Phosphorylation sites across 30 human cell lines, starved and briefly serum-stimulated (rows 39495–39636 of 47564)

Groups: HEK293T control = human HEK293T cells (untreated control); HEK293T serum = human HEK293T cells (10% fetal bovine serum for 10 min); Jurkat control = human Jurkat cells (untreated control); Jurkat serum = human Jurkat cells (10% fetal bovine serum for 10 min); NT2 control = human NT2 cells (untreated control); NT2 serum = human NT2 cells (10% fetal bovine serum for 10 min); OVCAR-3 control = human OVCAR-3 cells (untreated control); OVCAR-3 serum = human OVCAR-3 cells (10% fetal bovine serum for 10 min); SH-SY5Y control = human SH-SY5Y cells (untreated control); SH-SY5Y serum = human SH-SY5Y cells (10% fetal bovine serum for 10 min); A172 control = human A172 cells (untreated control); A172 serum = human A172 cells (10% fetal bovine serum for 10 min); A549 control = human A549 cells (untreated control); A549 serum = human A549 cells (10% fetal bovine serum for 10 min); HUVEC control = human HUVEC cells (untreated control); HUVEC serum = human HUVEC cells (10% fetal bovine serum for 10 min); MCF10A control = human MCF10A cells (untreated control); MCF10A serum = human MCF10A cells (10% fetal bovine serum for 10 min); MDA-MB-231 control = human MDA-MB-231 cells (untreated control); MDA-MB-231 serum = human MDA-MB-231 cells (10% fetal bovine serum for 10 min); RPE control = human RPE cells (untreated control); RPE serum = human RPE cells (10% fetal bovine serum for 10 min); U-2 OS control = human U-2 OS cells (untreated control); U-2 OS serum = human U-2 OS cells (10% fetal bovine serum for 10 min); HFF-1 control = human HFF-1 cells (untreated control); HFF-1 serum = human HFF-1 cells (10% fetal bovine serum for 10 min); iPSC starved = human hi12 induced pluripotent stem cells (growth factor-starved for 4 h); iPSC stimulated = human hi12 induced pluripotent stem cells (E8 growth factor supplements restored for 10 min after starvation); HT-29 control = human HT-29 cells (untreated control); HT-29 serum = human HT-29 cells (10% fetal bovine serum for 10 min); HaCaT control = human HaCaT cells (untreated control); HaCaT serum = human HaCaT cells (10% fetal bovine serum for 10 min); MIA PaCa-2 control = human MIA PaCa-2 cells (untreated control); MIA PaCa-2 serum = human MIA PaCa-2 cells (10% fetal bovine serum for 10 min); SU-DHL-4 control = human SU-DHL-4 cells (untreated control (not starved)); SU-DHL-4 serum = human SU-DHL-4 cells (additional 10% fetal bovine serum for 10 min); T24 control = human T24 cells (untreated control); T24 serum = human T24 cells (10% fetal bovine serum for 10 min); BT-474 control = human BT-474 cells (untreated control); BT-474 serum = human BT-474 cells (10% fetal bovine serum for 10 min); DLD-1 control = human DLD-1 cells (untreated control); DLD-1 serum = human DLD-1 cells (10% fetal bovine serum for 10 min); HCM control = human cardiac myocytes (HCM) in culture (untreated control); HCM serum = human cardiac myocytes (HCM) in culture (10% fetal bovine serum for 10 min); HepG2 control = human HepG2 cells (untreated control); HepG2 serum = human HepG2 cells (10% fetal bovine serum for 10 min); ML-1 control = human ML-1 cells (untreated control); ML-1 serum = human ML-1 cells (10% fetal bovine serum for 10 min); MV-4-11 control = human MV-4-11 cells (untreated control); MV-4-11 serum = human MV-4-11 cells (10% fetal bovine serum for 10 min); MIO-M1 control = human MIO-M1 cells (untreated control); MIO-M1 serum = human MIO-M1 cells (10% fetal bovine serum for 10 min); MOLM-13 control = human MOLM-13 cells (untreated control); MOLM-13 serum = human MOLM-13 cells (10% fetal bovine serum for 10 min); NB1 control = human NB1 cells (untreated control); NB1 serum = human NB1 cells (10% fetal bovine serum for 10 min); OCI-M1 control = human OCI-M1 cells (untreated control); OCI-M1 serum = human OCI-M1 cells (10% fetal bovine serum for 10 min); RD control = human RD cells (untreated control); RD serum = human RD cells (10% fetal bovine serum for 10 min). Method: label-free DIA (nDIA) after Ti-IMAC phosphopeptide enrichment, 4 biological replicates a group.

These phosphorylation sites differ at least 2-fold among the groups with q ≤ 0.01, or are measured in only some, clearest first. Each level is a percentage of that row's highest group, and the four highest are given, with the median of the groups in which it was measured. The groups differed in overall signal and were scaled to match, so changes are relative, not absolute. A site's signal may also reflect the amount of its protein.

• Transmembrane protein 209 (TMEM209 S11) [Q96SK2] | HepG2 serum (100), HepG2 control (72), MCF10A control (12), MCF10A serum (9)
• Ribosomal protein S6 kinase alpha-2 (RPS6KA2 S546) [Q15349] | SH-SY5Y serum (100), SH-SY5Y control (81), RPE serum (62), NT2 control (57), median of 12 (23)
• Epiplakin (EPPK1 T3175) [P58107] | HT-29 serum (100), HT-29 control (92), T24 control (81), T24 serum (52), median of 6 (52)
• Protein FAM83B (FAM83B S422) [Q5T0W9] | HaCaT control (100), HaCaT serum (68), OVCAR-3 control (47), DLD-1 control (41), median of 10 (37)
• Protein FAM117A (FAM117A S36) [Q9C073] | OVCAR-3 control (100), OVCAR-3 serum (76), SU-DHL-4 control (22), SU-DHL-4 serum (22), median of 8 (18)
• StAR-related lipid transfer protein 13 (STARD13 S557) [Q9Y3M8] | U-2 OS serum (100), T24 serum (52), RPE serum (18), RPE control (8), median of 6 (8)
• ATP-sensitive inward rectifier potassium channel 8 (KCNJ8 S403) [Q15842] | HCM control (100), HCM serum (89), NB1 control (80), NB1 serum (73), median of 8 (49)
• Microtubule-associated serine/threonine-protein kinase 1 (MAST1 T1129) [Q9Y2H9] | NB1 serum (100), NB1 control (3)
• Ataxin-2 (ATXN2 S867) [Q99700] | MOLM-13 control (100), MOLM-13 serum (90), BT-474 control (64), A549 control (27), median of 8 (19)
• A-kinase anchor protein 13 (AKAP13 S1635) [Q12802] | SU-DHL-4 serum (100), SU-DHL-4 control (39), HaCaT serum (9), HaCaT control (5)
• Zinc finger FYVE domain-containing protein 26 (ZFYVE26 S784) [Q68DK2] | U-2 OS control (100), U-2 OS serum (78), SU-DHL-4 control (39), DLD-1 control (37), median of 6 (37)
• C-type mannose receptor 2 (MRC2 S1470) [Q9UBG0] | U-2 OS serum (100), ML-1 control (82), ML-1 serum (71), A172 control (68), median of 10 (42)
• Golgin subfamily B member 1 (GOLGB1 S631) [Q14789] | A172 serum (100), U-2 OS serum (29), A172 control (25), U-2 OS control (6)
• Pleckstrin homology domain-containing family G member 1 (PLEKHG1 T596) [Q9ULL1] | OVCAR-3 control (100), OVCAR-3 serum (4)
• NEDD4-binding protein 2 (N4BP2 S1216) [Q86UW6] | OVCAR-3 serum (100), OVCAR-3 control (4)
• Ankyrin repeat domain-containing protein 34B (ANKRD34B S376) [A5PLL1] | OVCAR-3 control (100), OVCAR-3 serum (4)
• Anoctamin-1 (ANO1 S107) [Q5XXA6] | HaCaT serum (100), HaCaT control (45), BT-474 control (11), BT-474 serum (8)
• Non-structural maintenance of chromosomes element 3 homolog (NSMCE3 S60) [Q96MG7] | SU-DHL-4 control (100), SU-DHL-4 serum (97), HaCaT control (68), SH-SY5Y control (44), median of 14 (22)
• Protein aurora borealis (BORA S375) [Q6PGQ7] | iPSC stimulated (100), DLD-1 serum (83), DLD-1 control (16), iPSC starved (3)
• Vang-like protein 1 (VANGL1 S520) [Q8TAA9] | OVCAR-3 control (100), NT2 control (95), OVCAR-3 serum (74), NT2 serum (7)
• Junctional cadherin 5-associated protein (JCAD S719) [Q9P266] | HFF-1 serum (100), HFF-1 control (4)
• Protein diaphanous homolog 3 (DIAPH3 S99) [Q9NSV4] | DLD-1 control (100), DLD-1 serum (5)
• Tyrosine-protein kinase Tec (TEC S322) [P42680] | OCI-M1 control (100), OCI-M1 serum (89), MOLM-13 serum (13), MOLM-13 control (6)
• Caprin-2 (CAPRIN2 S949) [Q6IMN6] | MIA PaCa-2 control (100), MIA PaCa-2 serum (68), HUVEC serum (44), iPSC stimulated (13), median of 6 (13)
• SH3 domain-containing protein 19 (SH3D19 Y548) [Q5HYK7] | HEK293T serum (100), HEK293T control (88), T24 control (8), T24 serum (4)
• E3 SUMO-protein ligase PIAS3 (PIAS3 S89) [Q9Y6X2] | MCF10A serum (100), HCM serum (46), HCM control (40), MCF10A control (5)
• Fermitin family homolog 3 (FERMT3 S345) [Q86UX7] | OCI-M1 control (100), OCI-M1 serum (67), HUVEC serum (32), Jurkat control (26), median of 8 (23)
• Disks large-associated protein 4 (DLGAP4 S977) [Q9Y2H0] | BT-474 serum (100), MV-4-11 serum (58), BT-474 control (6), MV-4-11 control (3)
• Testis-expressed protein 2 (TEX2 Y299) [Q8IWB9] | MV-4-11 control (100), MV-4-11 serum (93), MOLM-13 control (63), SU-DHL-4 serum (37), median of 12 (26)
• Protein phosphatase Slingshot homolog 3 (SSH3 S649) [Q8TE77] | HaCaT serum (100), HaCaT control (88), MIA PaCa-2 control (67), T24 serum (57), median of 10 (42)
• Heterogeneous nuclear ribonucleoprotein F (HNRNPF S186) [P52597] | HaCaT control (100), HaCaT serum (54), NT2 serum (23), NT2 control (3)
• Myoneurin (MYNN S547) [Q9NPC7] | iPSC starved (100), iPSC stimulated (78), SU-DHL-4 control (8), SU-DHL-4 serum (8), median of 6 (8)
• Axin interactor, dorsalization-associated protein (AIDA S82) [Q96BJ3] | HCM control (100), HCM serum (74), SH-SY5Y control (55), SH-SY5Y serum (37), median of 8 (18)
• 3',5'-cyclic-AMP phosphodiesterase 4A (PDE4A S809) [P27815] | U-2 OS serum (100), U-2 OS control (4)
• DENN domain-containing protein 4C (DENND4C S1003) [Q5VZ89] | DLD-1 control (100), DLD-1 serum (4)
• Probable U3 small nucleolar RNA-associated protein 11 (UTP11 S121) [Q9Y3A2] | Jurkat serum (100), OCI-M1 control (43), OCI-M1 serum (40), HEK293T control (37), median of 8 (35)
• Brefeldin A-inhibited guanine nucleotide-exchange protein 3 (ARFGEF3 S1651) [Q5TH69] | RD serum (100), RD control (93), iPSC stimulated (58), iPSC starved (56), median of 8 (43)
• C-Jun-amino-terminal kinase-interacting protein 4 (SPAG9 S251) [O60271] | MDA-MB-231 control (100), RD control (46), RD serum (45), HEK293T control (28), median of 8 (23)
• Aftiphilin (AFTPH S376) [Q6ULP2] | MV-4-11 serum (100), MV-4-11 control (79), Jurkat serum (52), Jurkat control (34), median of 6 (34)
• Serine/arginine repetitive matrix protein 2 (SRRM2 S875) [Q9UQ35] | Jurkat control (100), Jurkat serum (30), MIA PaCa-2 control (28), HEK293T control (11), median of 8 (7)
• Microtubule-associated serine/threonine-protein kinase 4 (MAST4 S137) [O15021] | MCF10A serum (100), OCI-M1 serum (77), OCI-M1 control (76), MCF10A control (4)
• Gem-associated protein 5 (GEMIN5 T437) [Q8TEQ6] | HT-29 control (100), HT-29 serum (95), RPE control (94), RPE serum (63), median of 8 (41)
• Friend leukemia integration 1 transcription factor (FLI1 S21) [Q01543] | MV-4-11 control (100), MV-4-11 serum (91), MOLM-13 control (29), MOLM-13 serum (8)
• Stonin-2 (STON2 S287) [Q8WXE9] | ML-1 control (100), ML-1 serum (37), OCI-M1 control (20), OCI-M1 serum (4)
• EH domain-binding protein 1-like protein 1 (EHBP1L1 T730) [Q8N3D4] | U-2 OS serum (100), MIA PaCa-2 serum (48), A549 control (30), U-2 OS control (7), median of 6 (7)
• Ankyrin-1 (ANK1 S781) [P16157] | OCI-M1 serum (100), OCI-M1 control (97), A172 serum (27), A172 control (4)
• Nucleoporin SEH1 (SEH1L S189) [Q96EE3] | HFF-1 control (100), SH-SY5Y control (96), OCI-M1 serum (81), RPE control (71), median of 22 (26)
• LIM domain only protein 7 (LMO7 S260) [Q8WWI1] | HFF-1 serum (100), RPE serum (40), HFF-1 control (14), RPE control (3)
• Serine/threonine-protein kinase WNK3 (WNK3 S1473) [Q9BYP7] | SH-SY5Y control (100), SH-SY5Y serum (13), MDA-MB-231 control (4), MDA-MB-231 serum (3)
• S phase cyclin A-associated protein in the endoplasmic reticulum (SCAPER T1077) [Q9BY12] | A549 serum (100), A549 control (44), MDA-MB-231 control (43), MDA-MB-231 serum (14), median of 6 (14)
• Uncharacterized protein KIAA0232 (KIAA0232 S1080) [Q92628] | DLD-1 control (100), BT-474 serum (32), BT-474 control (20), DLD-1 serum (9), median of 6 (9)
• Protocadherin-19 (PCDH19 S938) [Q8TAB3] | OVCAR-3 serum (100), OVCAR-3 control (5)
• Microtubule-associated protein 4 (MAP4 S330) [P27816] | HFF-1 control (100), U-2 OS control (50), RPE control (36), OVCAR-3 serum (35), median of 26 (20)
• Protein lyl-1 (LYL1 T218) [P12980] | OCI-M1 control (100), OCI-M1 serum (99), MV-4-11 control (14), MV-4-11 serum (11)
• Bromo adjacent homology domain-containing 1 protein (BAHD1 T49) [Q8TBE0] | MIA PaCa-2 serum (100), Jurkat control (76), Jurkat serum (61), MIA PaCa-2 control (36), median of 14 (20)
• Stonin-1 (STON1 S244) [Q9Y6Q2] | MIO-M1 serum (100), ML-1 serum (76), OVCAR-3 serum (56), HCM control (55), median of 12 (47)
• Cleavage and polyadenylation specificity factor subunit 7 (CPSF7 S197) [Q8N684] | OVCAR-3 control (100), OVCAR-3 serum (3)
• Drebrin-like protein (DBNL T236) [Q9UJU6] | MCF10A control (100), Jurkat control (90), MCF10A serum (57), OVCAR-3 serum (40), median of 8 (37)
• RNA polymerase-associated protein LEO1 (LEO1 S300) [Q8WVC0] | Jurkat control (100), SU-DHL-4 serum (91), SU-DHL-4 control (19), Jurkat serum (7)
• REST corepressor 2 (RCOR2 S276) [Q8IZ40] | iPSC stimulated (100), iPSC starved (91), NT2 control (14), NT2 serum (14)
• Single-stranded DNA-binding protein 4 (SSBP4 Y377) [Q9BWG4] | NB1 serum (100), NB1 control (88), RPE control (65), RPE serum (63), median of 6 (63)
• Hyccin 2 (HYCC2 T423) [Q8IXS8] | NB1 control (100), NB1 serum (89), DLD-1 control (69), Jurkat control (67), median of 12 (35)
• Protein Shroom1 (SHROOM1 S82) [Q2M3G4] | HT-29 serum (100), HT-29 control (71), MIO-M1 serum (29), MIO-M1 control (22)
• Zinc finger and BTB domain-containing protein 49 (ZBTB49 S180) [Q6ZSB9] | MIA PaCa-2 control (100), MIA PaCa-2 serum (4)
• Lysine-specific demethylase 4C (KDM4C S491) [Q9H3R0] | OCI-M1 serum (100), OCI-M1 control (4)
• Multidrug resistance-associated protein 1 (ABCC1 S288) [P33527] | HepG2 control (100), HFF-1 serum (86), HepG2 serum (79), ML-1 serum (58), median of 6 (58)
• G patch domain-containing protein 8 (GPATCH8 S1076) [Q9UKJ3] | Jurkat serum (100), Jurkat control (75), OCI-M1 serum (61), OCI-M1 control (61), median of 14 (19)
• Ubiquitin carboxyl-terminal hydrolase 40 (USP40 S442) [Q9NVE5] | MCF10A serum (100), MCF10A control (62), OCI-M1 control (17), OCI-M1 serum (4)
• Elongation factor 2 (EEF2 S360) [P13639] | MIA PaCa-2 control (100), MIA PaCa-2 serum (51), MOLM-13 serum (44), U-2 OS control (44), median of 12 (25)
• Nucleolar protein 8 (NOL8 S35) [Q76FK4] | OCI-M1 serum (100), OCI-M1 control (91), Jurkat serum (57), HepG2 serum (51), median of 16 (24)
• Sterile alpha motif domain-containing protein 14 (SAMD14 S288) [Q8IZD0] | HUVEC control (100), HUVEC serum (77), NT2 control (19), NT2 serum (5)
• Protein FAM91A1 (FAM91A1 S829) [Q658Y4] | A172 serum (100), DLD-1 serum (81), BT-474 serum (73), HCM serum (72), median of 20 (57)
• Anion exchange protein 2 (SLC4A2 S449) [P04920] | A549 control (100), BT-474 control (75), MIA PaCa-2 serum (61), BT-474 serum (59), median of 14 (30)
• Docking protein 1 (DOK1 S313) [Q99704] | Jurkat serum (100), Jurkat control (4)
• Very large A-kinase anchor protein (CRYBG3 Y1314) [Q68DQ2] | MV-4-11 serum (100), MV-4-11 control (94), MOLM-13 control (17), MOLM-13 serum (9)
• Negative elongation factor E (NELFE S185) [P18615] | Jurkat control (100), Jurkat serum (4)
• NAD-dependent protein deacetylase sirtuin-2 (SIRT2 S366) [Q8IXJ6] | ML-1 control (100), ML-1 serum (6)
• Tuberin (TSC2 S1079) [P49815] | HEK293T control (100), HEK293T serum (95), MIO-M1 control (93), MCF10A control (88), median of 12 (69)
• SH3 domain-containing protein 21 (SH3D21 S375) [A4FU49] | HaCaT serum (100), BT-474 serum (77), HepG2 serum (73), iPSC starved (72), median of 10 (44)
• E1A-binding protein p400 (EP400 S1276) [Q96L91] | MOLM-13 serum (100), MOLM-13 control (60), SU-DHL-4 control (58), SU-DHL-4 serum (58), median of 8 (55)
• Protein EVI2A (EVI2A T203) [P22794] | MIO-M1 serum (100), MDA-MB-231 control (70), MIO-M1 control (61), MDA-MB-231 serum (13), median of 6 (13)
• Rap guanine nucleotide exchange factor 1 (RAPGEF1 S214) [Q13905] | BT-474 serum (100), BT-474 control (66), NT2 control (18), NT2 serum (15), median of 8 (12)
• Friend leukemia integration 1 transcription factor (FLI1 S76) [Q01543] | MOLM-13 control (100), HUVEC control (69), MOLM-13 serum (68), HUVEC serum (3)
• Caveolae-associated protein 3 (CAVIN3 S70) [Q969G5] | HFF-1 control (100), HCM serum (58), HFF-1 serum (58), HCM control (56), median of 6 (56)
• Rho guanine nucleotide exchange factor 17 (ARHGEF17 S326) [Q96PE2] | HFF-1 control (100), MIO-M1 control (97), HCM control (64), MIO-M1 serum (45), median of 6 (45)
• Charged multivesicular body protein 4a (CHMP4A S112) [Q9BY43] | T24 control (100), T24 serum (99), MDA-MB-231 control (46), U-2 OS control (40), median of 12 (17)
• POU domain, class 3, transcription factor 2 (POU3F2 T413) [P20265] | MIO-M1 control (100), MIO-M1 serum (86), Jurkat control (36), Jurkat serum (24), median of 8 (11)
• Potassium/sodium hyperpolarization-activated cyclic nucleotide-gated channel 4 (HCN4 S14) [Q9Y3Q4] | NB1 serum (100), NB1 control (74), iPSC stimulated (36), iPSC starved (9)
• Transcriptional regulator ATRX (ATRX S1236) [P46100] | NT2 control (100), HFF-1 serum (15), NT2 serum (6), HFF-1 control (2)
• Filamin-A (FLNA S1161) [P21333] | HCM control (100), ML-1 control (85), ML-1 serum (80), MV-4-11 control (31), median of 18 (23)
• Dual specificity tyrosine-phosphorylation-regulated kinase 1B (DYRK1B S504) [Q9Y463] | OVCAR-3 control (100), OVCAR-3 serum (74), HT-29 control (14), HT-29 serum (4)
• Probable E3 ubiquitin-protein ligase DTX2 (DTX2 S364) [Q86UW9] | iPSC starved (100), iPSC stimulated (73), NB1 control (6), NB1 serum (4)
• Asparagine synthetase domain-containing protein 1 (ASNSD1 S631) [Q9NWL6] | HCM control (100), BT-474 control (95), HCM serum (85), BT-474 serum (73), median of 8 (67)
• Ataxin-2 (ATXN2 S616) [Q99700] | OVCAR-3 control (100), OVCAR-3 serum (70), ML-1 serum (65), ML-1 control (56), median of 6 (56)
• Histone-lysine N-methyltransferase 2C (KMT2C S2519) [Q8NEZ4] | HT-29 control (100), SU-DHL-4 control (20), SU-DHL-4 serum (13), HT-29 serum (7)
• Microtubule-associated protein 9 (MAP9 S165) [Q49MG5] | HEK293T control (100), HEK293T serum (41), OVCAR-3 serum (23), HCM control (13), median of 6 (13)
• SWI/SNF-related matrix-associated actin-dependent regulator of chromatin subfamily D member 1 (SMARCD1 T33) [Q96GM5] | iPSC starved (100), iPSC stimulated (98), T24 control (89), T24 serum (44), median of 6 (44)
• Zinc fingers and homeoboxes protein 3 (ZHX3 T614) [Q9H4I2] | MOLM-13 serum (100), T24 control (78), MDA-MB-231 control (72), HT-29 control (67), median of 10 (28)
• Coronin-1A (CORO1A S391) [P31146] | MV-4-11 serum (100), SU-DHL-4 serum (89), Jurkat control (87), SU-DHL-4 control (84), median of 8 (81)
• Insulin-like growth factor 2 mRNA-binding protein 2 (IGF2BP2 S540) [Q9Y6M1] | HepG2 control (100), HepG2 serum (92), HUVEC serum (71), MOLM-13 control (63), median of 10 (34)
• Dysferlin (DYSF T896) [O75923] | RD serum (100), RD control (79), RPE serum (57), RPE control (3)
• Serine/threonine-protein kinase B-raf (BRAF T373) [P15056] | T24 serum (100), T24 control (2)
• Pre-mRNA-processing factor 17 (CDC40 Y12) [O60508] | MOLM-13 control (100), MOLM-13 serum (59), SU-DHL-4 serum (51), iPSC starved (45), median of 8 (36)
• Plectin (PLEC S2802) [Q15149] | HFF-1 serum (100), U-2 OS serum (69), U-2 OS control (64), HFF-1 control (43), median of 8 (20)
• Ribosomal biogenesis protein LAS1L (LAS1L S33) [Q9Y4W2] | MOLM-13 serum (100), MOLM-13 control (46), OCI-M1 serum (29), SU-DHL-4 control (27), median of 8 (25)
• Serine/threonine-protein kinase LMTK2 (LMTK2 S1395) [Q8IWU2] | NB1 control (100), MOLM-13 serum (7), NB1 serum (5), MOLM-13 control (2)
• Formin-binding protein 1 (FNBP1 S349) [Q96RU3] | OVCAR-3 serum (100), T24 serum (79), OVCAR-3 control (63), T24 control (35), median of 8 (32)
• Serine/threonine-protein kinase WNK3 (WNK3 S1331) [Q9BYP7] | NT2 serum (100), NT2 control (72), iPSC starved (67), U-2 OS serum (50), median of 10 (37)
• Nucleoporin Nup43 (NUP43 S317) [Q8NFH3] | MCF10A serum (100), OCI-M1 control (74), RPE serum (33), OCI-M1 serum (7), median of 6 (7)
• GRB2-associated-binding protein 2 (GAB2 S459) [Q9UQC2] | NB1 control (100), A172 control (61), A172 serum (55), NB1 serum (9)
• Centrosomal protein of 68 kDa (CEP68 T351) [Q76N32] | T24 serum (100), HT-29 control (69), T24 control (46), RPE serum (43), median of 6 (43)
• Cytoplasmic dynein 1 heavy chain 1 (DYNC1H1 S19) [Q14204] | MDA-MB-231 control (100), MDA-MB-231 serum (12), SH-SY5Y serum (10), SH-SY5Y control (8)
• CD2-associated protein (CD2AP T561) [Q9Y5K6] | OVCAR-3 control (100), BT-474 serum (81), OVCAR-3 serum (70), iPSC starved (69), median of 8 (52)
• TNFAIP3-interacting protein 2 (TNIP2 Y237) [Q8NFZ5] | HT-29 serum (100), HT-29 control (93), MDA-MB-231 serum (8), MDA-MB-231 control (6)
• Something about silencing protein 10 (UTP3 S462) [Q9NQZ2] | HepG2 control (100), HepG2 serum (81), NT2 control (58), iPSC starved (56), median of 18 (42)
• Cyclin-dependent kinase 11B (CDK11B S763) [P21127] | OVCAR-3 serum (100), OVCAR-3 control (57), Jurkat control (44), HUVEC serum (20), median of 6 (20)
• Filamin-B (FLNB S339) [O75369] | HUVEC control (100), HUVEC serum (67), T24 serum (39), T24 control (29), median of 12 (19)
• Pleckstrin homology domain-containing family G member 4B (PLEKHG4B T996) [Q96PX9] | BT-474 control (100), BT-474 serum (2)
• Interleukin-18 (IL18 T131) [Q14116] | MCF10A control (100), MCF10A serum (3)
• N-acetylglucosamine-1-phosphodiester alpha-N-acetylglucosaminidase (NAGPA T219) [Q9UK23] | ML-1 serum (100), ML-1 control (4)
• Centromere protein O (CENPO S263) [Q9BU64] | U-2 OS serum (100), U-2 OS control (62), MOLM-13 control (6), MOLM-13 serum (3)
• Signal-induced proliferation-associated 1-like protein 2 (SIPA1L2 S1382) [Q9P2F8] | ML-1 control (100), OVCAR-3 control (93), ML-1 serum (82), OVCAR-3 serum (56), median of 8 (46)
• Fanconi anemia group E protein (FANCE S238) [Q9HB96] | HT-29 serum (100), HT-29 control (85), HaCaT control (56), HaCaT serum (8)
• Synapsin-3 (SYN3 S405) [O14994] | iPSC stimulated (100), iPSC starved (98), NT2 control (18), NT2 serum (8)
• Phosphatidylinositol 3-kinase regulatory subunit beta (PIK3R2 Y577) [O00459] | MV-4-11 serum (100), MV-4-11 control (79), RPE serum (75), RPE control (71), median of 16 (27)
• Insulin receptor substrate 2 (IRS2 T713) [Q9Y4H2] | ML-1 serum (100), HFF-1 serum (99), ML-1 control (38), HFF-1 control (5)
• Protein WWC3 (WWC3 S773) [Q9ULE0] | RPE control (100), HUVEC control (31), MIO-M1 serum (29), ML-1 control (28), median of 10 (19)
• DNA-directed RNA polymerase I subunit RPA43 (POLR1F S328) [Q3B726] | Jurkat control (100), Jurkat serum (78), SU-DHL-4 control (46), SU-DHL-4 serum (41), median of 8 (16)
• Receptor expression-enhancing protein 4 (REEP4 Y115) [Q9H6H4] | MV-4-11 control (100), MV-4-11 serum (99), MOLM-13 control (38), MOLM-13 serum (15)
• Transketolase (TKT S3) [P29401] | MCF10A control (100), MCF10A serum (76), SU-DHL-4 control (7), SU-DHL-4 serum (6)
• Spindle and centriole-associated protein 1 (SPICE1 T318) [Q8N0Z3] | SU-DHL-4 control (100), SU-DHL-4 serum (93), BT-474 serum (92), iPSC stimulated (62), median of 6 (62)
• Zinc finger FYVE domain-containing protein 26 (ZFYVE26 S619) [Q68DK2] | HEK293T control (100), OVCAR-3 serum (95), HEK293T serum (94), OVCAR-3 control (79), median of 16 (51)
• G-protein coupled receptor 183 (GPR183 S333) [P32249] | ML-1 control (100), ML-1 serum (82), MOLM-13 control (42), MOLM-13 serum (3)
• Guanine nucleotide-binding protein-like 3 (GNL3 S291) [Q9BVP2] | MV-4-11 control (100), MV-4-11 serum (82), MOLM-13 control (59), Jurkat serum (52), median of 8 (23)
• Bridge-like lipid transfer protein family member 3A (BLTP3A S753) [Q6BDS2] | MCF10A serum (100), HFF-1 control (74), SU-DHL-4 control (46), SU-DHL-4 serum (16), median of 6 (16)
• Filamin-C (FLNC S559) [Q14315] | HUVEC control (100), HUVEC serum (100), MIO-M1 serum (49), MIO-M1 control (30), median of 8 (18)
• Protein DENND6A (DENND6A T222) [Q8IWF6] | HepG2 control (100), HepG2 serum (77), ML-1 control (9), ML-1 serum (4)
• Steroid hormone receptor ERR1 (ESRRA T31) [P11474] | U-2 OS serum (100), U-2 OS control (3)
• Solute carrier family 26 member 6 (SLC26A6 S229) [Q9BXS9] | A549 serum (100), A549 control (3)
• NADH dehydrogenase [ubiquinone] 1 beta subcomplex subunit 1 (NDUFB1 T56) [O75438] | Jurkat serum (100), Jurkat control (82), OCI-M1 control (34), NB1 serum (17), median of 6 (17)
• E3 ubiquitin-protein ligase Praja-2 (PJA2 S196) [O43164] | MOLM-13 control (100), MOLM-13 serum (65), iPSC stimulated (65), Jurkat serum (48), median of 20 (33)
• Protein artemis (DCLRE1C T656) [Q96SD1] | U-2 OS serum (100), RPE serum (49), MOLM-13 serum (40), MOLM-13 control (18), median of 6 (18)